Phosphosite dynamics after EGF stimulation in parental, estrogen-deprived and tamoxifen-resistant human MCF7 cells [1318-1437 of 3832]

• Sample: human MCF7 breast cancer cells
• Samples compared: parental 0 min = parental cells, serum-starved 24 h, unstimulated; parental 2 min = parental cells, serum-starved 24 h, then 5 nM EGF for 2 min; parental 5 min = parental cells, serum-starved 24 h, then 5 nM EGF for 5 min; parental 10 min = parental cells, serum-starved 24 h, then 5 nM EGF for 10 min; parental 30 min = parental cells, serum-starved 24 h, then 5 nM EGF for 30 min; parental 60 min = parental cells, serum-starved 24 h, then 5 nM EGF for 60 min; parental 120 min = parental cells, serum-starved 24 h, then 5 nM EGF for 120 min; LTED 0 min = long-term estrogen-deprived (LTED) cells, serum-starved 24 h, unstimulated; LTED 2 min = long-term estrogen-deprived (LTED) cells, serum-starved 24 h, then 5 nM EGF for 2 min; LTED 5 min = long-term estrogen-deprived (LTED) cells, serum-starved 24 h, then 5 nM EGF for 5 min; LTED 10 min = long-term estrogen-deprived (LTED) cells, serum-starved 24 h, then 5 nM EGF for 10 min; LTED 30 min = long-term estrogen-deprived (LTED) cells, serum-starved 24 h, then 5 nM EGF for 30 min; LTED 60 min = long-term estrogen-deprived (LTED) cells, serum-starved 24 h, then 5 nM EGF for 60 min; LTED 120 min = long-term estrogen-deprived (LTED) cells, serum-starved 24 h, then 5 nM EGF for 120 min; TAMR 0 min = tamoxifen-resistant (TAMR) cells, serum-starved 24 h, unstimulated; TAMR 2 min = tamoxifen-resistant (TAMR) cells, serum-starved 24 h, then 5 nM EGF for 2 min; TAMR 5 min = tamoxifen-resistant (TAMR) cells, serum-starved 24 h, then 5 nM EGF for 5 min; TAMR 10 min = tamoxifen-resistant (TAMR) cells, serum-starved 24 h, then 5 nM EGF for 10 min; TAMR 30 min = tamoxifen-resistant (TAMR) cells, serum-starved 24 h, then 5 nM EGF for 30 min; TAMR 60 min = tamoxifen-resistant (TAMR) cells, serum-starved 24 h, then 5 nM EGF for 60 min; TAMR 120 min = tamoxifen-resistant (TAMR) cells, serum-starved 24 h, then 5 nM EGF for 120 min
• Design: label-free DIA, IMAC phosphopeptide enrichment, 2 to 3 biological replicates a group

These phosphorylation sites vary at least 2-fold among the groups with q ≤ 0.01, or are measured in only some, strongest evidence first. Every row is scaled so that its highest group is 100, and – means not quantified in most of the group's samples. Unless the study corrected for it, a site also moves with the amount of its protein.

symbol,residue,protein id,parental 0 min,parental 2 min,parental 5 min,parental 10 min,parental 30 min,parental 60 min,parental 120 min,LTED 0 min,LTED 2 min,LTED 5 min,LTED 10 min,LTED 30 min,LTED 60 min,LTED 120 min,TAMR 0 min,TAMR 2 min,TAMR 5 min,TAMR 10 min,TAMR 30 min,TAMR 60 min,TAMR 120 min
PI4KB,S277,Q9UBF8,44,23,18,21,25,44,41,29,14,29,11,29,15,13,100,43,65,79,75,100,97
KSR1,S334,Q8IVT5,89,82,37,71,70,70,100,5,–,6,–,–,6,–,–,–,–,–,–,–,–
TRIM3,S427,O75382,51,51,57,49,87,100,48,14,10,20,14,28,34,17,8,14,13,8,21,11,22
RAPGEF1,S311,Q13905,16,–,14,15,–,14,17,41,52,42,36,56,50,39,100,47,87,82,76,79,85
SAMHD1,S33,Q9Y3Z3,100,89,68,77,68,70,64,29,29,19,16,23,18,18,78,55,39,40,43,55,52
RBL1,S640,P28749,24,47,38,28,43,75,61,43,100,55,58,38,88,97,–,8,7,–,–,–,–
ARHGAP5,S765,Q13017,14,17,18,20,16,14,14,55,56,72,84,100,100,66,29,35,60,58,71,59,38
DUSP16,S627,Q9BY84,12,13,20,17,11,17,–,64,63,100,77,61,72,55,25,59,60,33,33,25,27
AMPD2,T63,Q01433,100,63,58,61,71,55,50,17,5,–,12,11,11,17,18,51,–,–,–,12,–
NCOR2,S2413,Q9Y618,90,100,96,98,100,78,82,26,31,31,34,28,28,26,48,37,39,42,34,37,44
EPB41,S104,P11171,95,74,71,81,99,92,100,28,27,23,27,24,23,28,55,38,37,46,42,49,50
HSCB,S27,Q8IWL3,17,25,36,18,22,17,14,46,87,100,78,51,70,59,–,21,33,–,25,–,–
C2orf49,S193,Q9BVC5,16,23,70,66,31,19,24,11,22,58,48,38,28,13,23,68,100,58,68,48,32
NR2C2,S219,P49116,27,25,44,54,24,24,24,29,31,69,100,56,42,30,29,37,76,90,60,40,30
CHERP,S904,Q8IWX8,–,–,28,12,14,–,–,–,50,100,65,40,32,20,–,49,50,46,41,38,35
EHMT2,S232,Q96KQ7,16,20,24,38,62,46,25,20,29,23,45,82,94,70,20,24,48,46,100,97,48
EIF2S2,S105,P20042,36,41,41,31,39,34,31,89,100,99,80,94,92,92,78,91,78,73,77,72,65
BCL2L12,S189,Q9HB09,80,100,95,70,54,70,60,6,11,7,6,11,4,8,32,28,24,57,26,43,53
ARHGAP32,S706,A7KAX9,75,62,46,53,74,71,72,98,76,97,90,100,71,91,36,18,21,24,24,29,35
HNRNPC,Y105,P07910,–,15,22,100,–,–,–,–,–,13,–,15,–,–,2,28,64,38,48,3,4
GRWD1,T10,Q9BQ67,–,–,–,15,–,–,–,9,10,36,25,17,–,–,11,100,62,74,23,13,–
GAB2,S543,Q9UQC2,–,32,66,37,–,–,–,–,100,72,92,44,34,11,–,3,–,–,–,–,–
RAPGEF1,S335,Q13905,–,–,–,–,–,–,7,24,27,29,20,17,22,29,–,82,100,44,47,37,–
AHDC1,S1064,Q5TGY3,100,83,84,85,66,72,81,66,57,68,44,42,52,44,–,12,–,–,–,–,9
N4BP1,S300,O75113,29,33,21,21,22,24,22,50,53,45,35,40,42,51,38,100,91,30,33,29,30
POMT2,S41,Q9UKY4,84,72,90,81,89,86,84,11,15,43,21,15,17,24,68,100,97,67,50,53,90
HECTD1,S632,Q9ULT8,44,26,40,39,42,27,47,100,91,82,85,69,81,92,38,23,17,34,17,17,20
RHOC,S152,P08134,5,–,–,–,–,–,–,100,61,46,35,53,57,33,30,38,34,28,38,–,29
NSD2,T544,O96028,12,16,23,12,14,23,21,83,88,100,80,78,96,92,18,18,13,13,11,16,10
FARP1,S427,Q9Y4F1,15,11,9,19,9,16,22,87,92,86,96,98,83,100,46,11,18,18,45,56,51
ATP2B1,S1126,P20020,–,–,9,–,4,–,–,15,20,47,–,40,64,36,53,59,–,–,100,–,44
FBP1,T28,P09467,22,11,–,17,17,23,–,50,44,37,48,44,47,47,92,76,78,100,80,93,86
AKAP12,S371,Q02952,20,19,21,23,23,23,23,92,100,97,92,100,99,99,–,–,–,–,–,–,–
CAMSAP2,S862,Q08AD1,9,18,49,66,39,20,15,–,32,71,91,87,81,37,–,47,80,100,92,12,36
KNL1,S1076,Q8NG31,10,15,55,68,10,13,16,21,33,69,100,36,35,19,15,31,63,84,40,20,15
TBC1D10B,T150,Q4KMP7,100,77,86,47,80,63,91,93,–,–,72,64,74,63,–,14,5,15,23,29,39
EPS8L1,S182,Q8TE68,100,87,75,86,90,93,95,58,52,51,53,53,49,57,39,33,37,36,41,29,40
UBP1,T194,Q9NZI7,18,26,21,22,25,28,22,86,73,66,100,57,79,76,18,49,28,–,16,20,13
BAIAP2,S263,Q9UQB8,–,–,–,–,–,–,–,–,–,–,6,–,–,–,32,100,74,55,39,24,30
RFX7,T1122 and/or S1125,Q2KHR2,37,38,55,39,35,53,64,71,97,87,100,42,95,85,–,19,–,22,13,–,4
ETV3,S139,P41162,–,90,100,43,5,8,–,3,71,83,74,54,49,16,–,29,39,39,8,21,3
CTDSPL,S33,O15194,60,96,100,76,89,87,61,15,15,–,20,21,18,–,–,–,39,18,11,15,–
SIPA1L1,S288,O43166,–,9,60,36,–,6,–,36,32,83,78,50,38,4,39,71,91,100,59,51,37
RAF1,S497,P04049,–,–,–,–,17,–,15,–,–,79,94,91,100,97,–,–,36,–,52,50,–
SH3BP4,S279,Q9P0V3,34,37,26,30,35,43,32,79,70,55,63,78,78,100,51,30,5,38,38,40,59
TBC1D9B,S411,Q66K14,51,21,23,33,22,37,34,31,26,22,23,15,16,19,100,77,65,99,66,54,78
DCLK1,S332,O15075,15,14,–,13,16,15,–,64,84,72,85,63,82,100,–,–,–,–,–,–,–
MYO1C,S408,O00159,87,74,74,83,89,68,77,32,19,18,16,36,32,35,90,87,84,88,89,100,91
RPTOR,S722,Q8N122,27,40,24,–,23,24,22,31,42,31,25,32,33,29,100,95,75,69,82,74,88
MGME1,S343,Q9BQP7,22,–,–,–,29,31,35,–,–,20,–,16,16,18,95,100,68,89,77,95,86
YBX1,S209,P67809,19,21,23,43,47,35,24,29,29,32,44,69,83,44,36,55,56,61,100,100,50
OSBPL5,S747,Q9H0X9,100,74,64,75,85,86,99,41,42,36,56,46,55,53,24,21,18,16,25,27,20
MRPS27,S68 and/or T71,Q92552,–,–,–,8,–,–,–,–,–,8,6,–,–,–,62,100,–,47,–,–,37
ABI2,S242,Q9NYB9,4,4,39,22,17,13,17,12,51,33,37,20,44,13,16,67,100,54,63,21,23
PRKAB1,S40,Q9Y478,37,29,33,23,31,36,38,91,100,88,84,88,97,94,31,34,25,23,30,24,25
TC2N,S137,Q8N9U0,69,69,60,59,66,65,69,97,100,87,88,95,91,91,42,27,40,41,48,37,53
ARPC5L,S64,Q9BPX5,48,41,39,39,41,42,41,55,54,51,51,51,50,57,100,90,91,86,93,94,85
AHNAK,S1654 and/or S1856 and/or S1923,Q09666,46,38,49,46,35,52,40,86,100,90,66,86,64,39,15,10,8,13,7,17,5
AJUBA,S119,Q96IF1,56,47,55,49,42,37,65,56,55,100,53,61,60,55,10,14,–,12,9,–,–
DDX3X,S594,O00571,16,12,29,19,17,20,18,48,61,82,60,57,54,50,68,100,86,59,63,59,61
NAB2,T434,Q15742,64,47,30,100,42,40,51,17,25,25,11,27,16,13,10,27,–,15,11,3,14
TIAM1,S231,Q13009,93,88,80,88,84,100,96,79,73,73,77,78,75,80,30,25,26,28,26,22,24
UNG,S14,P13051,9,42,19,21,18,45,30,100,89,48,70,50,47,87,25,13,11,12,9,9,11
YES1,Y426,P07947,77,100,76,55,66,63,72,23,47,35,25,24,24,22,56,55,79,56,72,77,68
PRRC2A,T782,P48634,98,99,90,87,100,100,87,85,90,75,76,75,79,91,28,21,25,21,26,32,36
RHBDF2,S129,Q6PJF5,74,48,72,100,74,77,72,28,9,15,24,26,25,23,11,7,17,–,19,–,9
MAPRE1,S155,Q15691,–,–,32,–,–,–,–,–,10,25,–,9,–,–,–,21,50,100,–,20,10
AHNAK,S1068,Q09666,31,22,100,51,22,26,34,36,45,67,72,46,34,28,18,18,3,13,15,16,7
UTP14A,S437,Q9BVJ6,16,19,17,34,26,20,12,11,7,25,47,48,14,9,25,36,82,80,100,56,24
STAT3,Y705,P40763,2,3,3,–,3,2,3,1,–,–,–,–,–,–,–,16,100,3,3,4,3
ARHGAP35,S1070,Q9NRY4,–,12,33,24,–,–,–,15,34,89,100,57,31,21,14,55,84,71,35,19,15
KIF18B,S633,Q86Y91,–,–,38,25,8,9,14,7,6,78,62,32,27,16,6,36,51,100,53,34,22
TBX2,S360,Q13207,92,96,83,85,99,97,99,88,89,89,100,83,87,95,43,40,43,38,43,44,45
TBC1D5,S541 and/or S544,Q92609,–,11,11,10,7,12,8,17,9,–,–,16,12,–,100,76,80,67,63,77,83
CENPO,S35,Q9BU64,15,26,51,73,33,46,32,48,37,71,93,78,100,64,19,30,64,86,92,88,65
SYTL2,S535,Q9HCH5,35,34,33,32,33,33,31,99,96,92,76,91,86,100,44,27,26,37,44,35,46
ARFGEF3,S1991,Q5TH69,12,9,18,18,17,17,10,96,100,87,45,48,78,96,37,6,18,15,21,44,40
SYTL2,S301,Q9HCH5,22,26,30,31,25,24,24,63,77,89,100,96,83,77,34,37,71,63,63,47,34
EPPK1,S4645,P58107,34,31,28,29,31,22,27,62,61,56,59,74,55,62,93,81,83,87,85,100,94
FCHO2,S394,Q0JRZ9,97,63,89,82,81,100,75,23,18,17,22,16,22,13,21,4,13,11,3,16,10
TTC28,S28,Q96AY4,70,–,35,65,77,76,72,89,56,88,79,100,89,94,–,10,–,–,–,–,–
DST,S3968,Q03001,30,27,25,26,28,30,29,85,79,88,83,92,89,100,60,55,38,49,47,53,51
BCAR1,Y387,P56945,38,79,31,–,22,25,37,–,14,11,–,–,5,–,48,100,83,22,40,30,30
AMBRA1,S639,Q9C0C7,90,74,–,49,52,58,100,80,59,69,52,72,67,77,–,4,–,–,5,–,–
PDS5B,S1176,Q9NTI5,–,–,–,–,11,–,4,2,–,13,45,76,86,67,–,21,36,46,75,100,23
TOB2,S222,Q14106,58,61,45,61,79,61,54,48,48,60,77,67,93,100,16,3,7,4,7,10,9
EEF2K,S445,O00418,88,84,83,81,85,70,100,80,79,76,81,58,61,59,24,13,26,22,26,19,24
TASOR2,S340,Q5VWN6,45,–,43,44,49,56,53,66,61,73,87,65,60,100,17,–,43,–,16,14,16
SRRM2,T2289,Q9UQ35,–,6,60,45,–,–,–,–,–,50,68,–,–,–,–,93,100,89,31,2,–
SIPA1L2,S162,Q9P2F8,24,25,24,35,28,23,22,94,100,96,69,90,77,75,–,–,–,–,–,–,–
RWDD2B,S275,P57060,70,72,72,62,69,71,74,91,76,90,88,100,89,92,28,23,22,21,28,31,29
TAOK3,S324,Q9H2K8,26,21,17,17,17,19,18,33,31,35,22,29,33,30,55,90,100,47,47,54,50
TET3,S1514,O43151,78,80,85,81,80,88,100,87,76,77,88,71,77,87,18,15,40,27,23,26,31
UIMC1,S140,Q96RL1,21,20,23,21,15,19,23,41,42,43,41,38,26,–,100,85,57,81,66,58,68
EPN3,S393,Q9H201,20,19,69,100,30,27,21,20,32,43,92,54,50,20,9,34,76,75,46,27,15
GLCCI1,S172,Q86VQ1,–,10,–,–,–,–,–,100,64,57,57,53,85,72,12,5,–,6,2,–,–
NOLC1,S698,Q14978,57,68,62,61,65,61,43,43,39,32,33,32,38,39,81,100,63,79,77,91,78
PPP3CB,S478,P16298,33,15,13,19,19,18,26,–,–,–,–,–,11,5,25,99,100,14,14,12,16
GFM1,S91,Q96RP9,–,–,23,–,19,14,–,59,52,60,45,63,65,57,61,100,88,84,92,79,68
ATRX,S750,P46100,87,75,82,71,94,100,87,40,47,41,27,24,26,35,10,22,17,–,–,–,15
CAD,S1859,P27708,60,75,73,82,93,100,92,58,67,60,72,81,80,84,30,32,32,34,42,46,37
TRPM7,S1493,Q96QT4,–,–,–,–,2,–,–,100,72,71,69,93,83,79,–,–,–,–,–,–,–
MDM1,S543,Q8TC05,78,74,57,64,78,73,77,100,77,66,75,67,82,73,34,23,28,27,25,27,21
SHTN1,S506,A0MZ66,21,21,25,17,19,28,25,60,65,99,100,89,83,72,46,44,66,64,60,52,54
TNS1,S1418,Q9HBL0,84,32,45,63,78,100,93,–,–,–,–,–,–,–,–,4,11,–,7,6,6
SMG7,S781,Q92540,89,67,82,73,97,71,100,12,–,13,15,20,23,14,19,30,–,8,12,10,–
KIF16B,S566,Q96L93,30,42,62,32,34,38,35,55,74,100,58,63,63,59,26,66,71,50,39,37,34
MACF1,S7330,Q9UPN3,34,32,34,27,26,–,24,84,81,100,96,92,68,67,99,100,79,88,73,83,80
CCDC88C,S1547,Q9P219,50,59,61,51,66,55,58,74,79,72,74,84,77,100,21,20,24,22,20,26,24
SPTBN1,S2165,Q01082,65,59,87,69,80,77,100,51,66,82,62,83,66,71,20,11,23,17,16,23,17
SETD2,S744,Q9BYW2,100,91,70,51,65,71,83,59,65,41,29,12,29,54,86,64,32,11,12,18,51
CRTC2,S613,Q53ET0,38,27,28,28,30,31,34,11,–,8,–,–,–,9,100,54,42,36,42,58,68
PYGO2,S97,Q9BRQ0,6,14,21,17,9,14,15,19,22,30,28,14,13,21,34,59,100,57,24,23,21
SNX14,S115,Q9Y5W7,–,–,13,–,–,9,–,69,81,71,74,100,84,64,–,15,27,18,22,–,14
CNNM3,S700,Q8NE01,98,100,92,88,94,99,99,60,62,56,59,56,54,60,29,23,20,24,21,18,19
SYTL5,S356,Q8TDW5,100,38,70,84,62,58,94,–,–,–,–,–,–,–,–,10,–,–,–,–,–
ATP13A1,S899,Q9HD20,90,76,73,54,70,81,100,30,32,30,22,16,28,20,13,15,17,15,15,16,16
ARHGEF28,S624,Q8N1W1,23,16,–,18,17,17,20,–,–,–,–,–,–,–,73,95,100,42,41,44,40
CAMSAP1,S1080,Q5T5Y3,27,32,65,93,72,44,36,38,51,85,100,78,69,59,32,54,85,85,66,58,38
SETX,S642,Q7Z333,10,21,54,100,68,22,13,19,22,50,91,81,29,16,12,38,84,70,79,33,16